# Whole-cell proteome of bortezomib-treated Saccharomyces cerevisiae across a heat-stress temperature series

Baker's yeast grown at 25 °C was pre-treated for one hour with bortezomib, a proteasome inhibitor, and then kept at 25 °C or shifted for 30 minutes to 37, 42 or 46 °C before whole-cell proteins were measured. Blocking the proteasome slows protein degradation, so changes in this setting mostly reflect new synthesis during the heat shock response. In that response the transcription factor Hsf1 and the Msn2/4 stress regulators induce chaperones and enzymes of storage-carbohydrate metabolism. The most severe temperature, 46 °C, is close to lethal for this yeast.

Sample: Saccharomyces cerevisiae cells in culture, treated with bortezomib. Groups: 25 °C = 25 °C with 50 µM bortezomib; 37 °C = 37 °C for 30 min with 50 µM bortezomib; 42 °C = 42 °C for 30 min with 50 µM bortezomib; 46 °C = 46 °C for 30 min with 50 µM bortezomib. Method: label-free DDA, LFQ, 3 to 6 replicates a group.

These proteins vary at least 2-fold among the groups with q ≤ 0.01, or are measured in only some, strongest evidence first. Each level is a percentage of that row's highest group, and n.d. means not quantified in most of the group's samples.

SSA4 Heat shock protein SSA4  25 °C = 4, 37 °C = 77, 42 °C = 100, 46 °C = 6
HSP78 Heat shock protein 78, mitochondrial  25 °C = 12, 37 °C = 65, 42 °C = 100, 46 °C = 20
HSP104 Heat shock protein 104  25 °C = 14, 37 °C = 83, 42 °C = 100, 46 °C = 18
HSP150 Cell wall mannoprotein HSP150  25 °C = 37, 37 °C = 100, 42 °C = 49, 46 °C = 10
TSL1 Trehalose synthase complex regulatory subunit TSL1  25 °C = 16, 37 °C = 100, 42 °C = 57, 46 °C = 20
YGR250C Uncharacterized RNA-binding protein YGR250C  25 °C = 14, 37 °C = 32, 42 °C = 100, 46 °C = 18
HXK1 Hexokinase-1  25 °C = 20, 37 °C = 100, 42 °C = 46, 46 °C = 26
ALD3 Aldehyde dehydrogenase [NAD(P)+] 2  25 °C = 8, 37 °C = 100, 42 °C = 38, 46 °C = 11
RTC3 Restriction of telomere capping protein 3  25 °C = 8, 37 °C = 56, 42 °C = 100, 46 °C = 14
PGM2 Phosphoglucomutase 2  25 °C = 15, 37 °C = 100, 42 °C = 47, 46 °C = 17
HSP26 Heat shock protein 26  25 °C = 6, 37 °C = 67, 42 °C = 100, 46 °C = 13
GRE3 NADPH-dependent aldose reductase GRE3  25 °C = 27, 37 °C = 100, 42 °C = 62, 46 °C = 25
GLK1 Glucokinase-1  25 °C = 23, 37 °C = 100, 42 °C = 52, 46 °C = 30
FES1 Hsp70 nucleotide exchange factor FES1  25 °C = 21, 37 °C = 48, 42 °C = 100, 46 °C = 26
HSP82 ATP-dependent molecular chaperone HSP82  25 °C = 25, 37 °C = 100, 42 °C = 85, 46 °C = 35
CIT2 Citrate synthase, peroxisomal  25 °C = 17, 37 °C = 100, 42 °C = 75, 46 °C = 19
SIS1 Protein SIS1  25 °C = 32, 37 °C = 82, 42 °C = 100, 46 °C = 35
AIM17 Probable oxidoreductase AIM17  25 °C = 24, 37 °C = 100, 42 °C = 65, 46 °C = 32
TPS1 Alpha,alpha-trehalose-phosphate synthase [UDP-forming] 56 kDa subunit  25 °C = 31, 37 °C = 100, 42 °C = 62, 46 °C = 34
HSP42 Heat shock protein 42  25 °C = 18, 37 °C = 100, 42 °C = 93, 46 °C = 27
GOR1 Glyoxylate reductase 1  25 °C = 33, 37 °C = 100, 42 °C = 43, 46 °C = 38
UGP1 UTP--glucose-1-phosphate uridylyltransferase  25 °C = 42, 37 °C = 100, 42 °C = 55, 46 °C = 42
CPR6 Peptidyl-prolyl cis-trans isomerase CPR6  25 °C = 41, 37 °C = 95, 42 °C = 100, 46 °C = 51
GAD1 Glutamate decarboxylase  25 °C = 26, 37 °C = 100, 42 °C = 31, 46 °C = 30
PIR1 Cell wall mannoprotein PIR1  25 °C = 53, 37 °C = 100, 42 °C = n.d., 46 °C = 19
GPH1 Glycogen phosphorylase  25 °C = 33, 37 °C = 100, 42 °C = 28, 46 °C = 31
PNC1 Nicotinamidase  25 °C = 25, 37 °C = 100, 42 °C = 58, 46 °C = 29
HSP10 10 kDa heat shock protein, mitochondrial  25 °C = 45, 37 °C = 100, 42 °C = 90, 46 °C = 49
CWP1 Cell wall protein CWP1  25 °C = 19, 37 °C = 100, 42 °C = 45, 46 °C = 15
ARO10 Transaminated amino acid decarboxylase  25 °C = 39, 37 °C = 100, 42 °C = 57, 46 °C = 51
HSP60 Heat shock protein 60, mitochondrial  25 °C = 48, 37 °C = 100, 42 °C = 71, 46 °C = 56
KAR2 Endoplasmic reticulum chaperone BiP  25 °C = 49, 37 °C = 87, 42 °C = 100, 46 °C = 53
CDC21 Thymidylate synthase  25 °C = 100, 37 °C = 96, 42 °C = 93, 46 °C = 20
YMR090W UPF0659 protein YMR090W  25 °C = 34, 37 °C = 100, 42 °C = 37, 46 °C = 37
ZPR1 Zinc finger chaperone ZPR1  25 °C = 46, 37 °C = 61, 42 °C = 100, 46 °C = 66
TPS2 Trehalose-phosphatase  25 °C = 24, 37 °C = 100, 42 °C = 36, 46 °C = 42
NQM1 Transaldolase NQM1  25 °C = 29, 37 °C = 100, 42 °C = 31, 46 °C = 33
SSH1 Sec sixty-one protein homolog  25 °C = 81, 37 °C = 30, 42 °C = 93, 46 °C = 100
ALD4 Potassium-activated aldehyde dehydrogenase, mitochondrial  25 °C = 45, 37 °C = 100, 42 °C = 56, 46 °C = 54
SSE2 Heat shock protein homolog SSE2  25 °C = 39, 37 °C = 100, 42 °C = 66, 46 °C = 47
GSY2 Glycogen [starch] synthase isoform 2  25 °C = 44, 37 °C = 100, 42 °C = 44, 46 °C = 39
YHR097C Uncharacterized protein YHR097C  25 °C = 44, 37 °C = 100, 42 °C = 65, 46 °C = 43
GRX1 Glutaredoxin-1  25 °C = 51, 37 °C = 100, 42 °C = 71, 46 °C = 37
YDL124W NADPH-dependent alpha-keto amide reductase  25 °C = 49, 37 °C = 100, 42 °C = 58, 46 °C = 42
TMC1 AN1-type zinc finger protein TMC1  25 °C = n.d., 37 °C = 100, 42 °C = 35, 46 °C = n.d.
TDH1 Glyceraldehyde-3-phosphate dehydrogenase 1  25 °C = 44, 37 °C = 100, 42 °C = 63, 46 °C = 57
GPD1 Glycerol-3-phosphate dehydrogenase [NAD(+)] 1  25 °C = 45, 37 °C = 100, 42 °C = 65, 46 °C = 50
YMR196W Uncharacterized protein YMR196W  25 °C = 48, 37 °C = 100, 42 °C = 54, 46 °C = 54
HSP31 Glutathione-independent glyoxalase HSP31  25 °C = 47, 37 °C = 84, 42 °C = 100, 46 °C = 69
GLD1 Golgi/endosome-localized DSC protein 1  25 °C = 46, 37 °C = 87, 42 °C = 100, 46 °C = 40
STI1 Heat shock protein STI1  25 °C = 50, 37 °C = 100, 42 °C = 99, 46 °C = 52
SST2 Protein SST2  25 °C = 100, 37 °C = 45, 42 °C = 75, 46 °C = 68
MDJ1 DnaJ homolog 1, mitochondrial  25 °C = 49, 37 °C = 100, 42 °C = 79, 46 °C = 53
STE24 CAAX prenyl protease 1  25 °C = 100, 37 °C = 48, 42 °C = 57, 46 °C = 58

Induced heat shock chaperones dominate the top of the list, including SSA4, HSP104, HSP78, HSP26, HSP42, HSP82, SIS1 and FES1, and they peak at 37 or 42 °C. Enzymes that make trehalose and handle glycogen and glucose (TSL1, TPS1, PGM2, UGP1, GPH1, HXK1, GLK1) rise with them and mostly peak at 37 °C. At 46 °C nearly all of these stay close to their 25 °C levels, which fits protein synthesis being largely halted by near-lethal heat within the 30-minute exposure.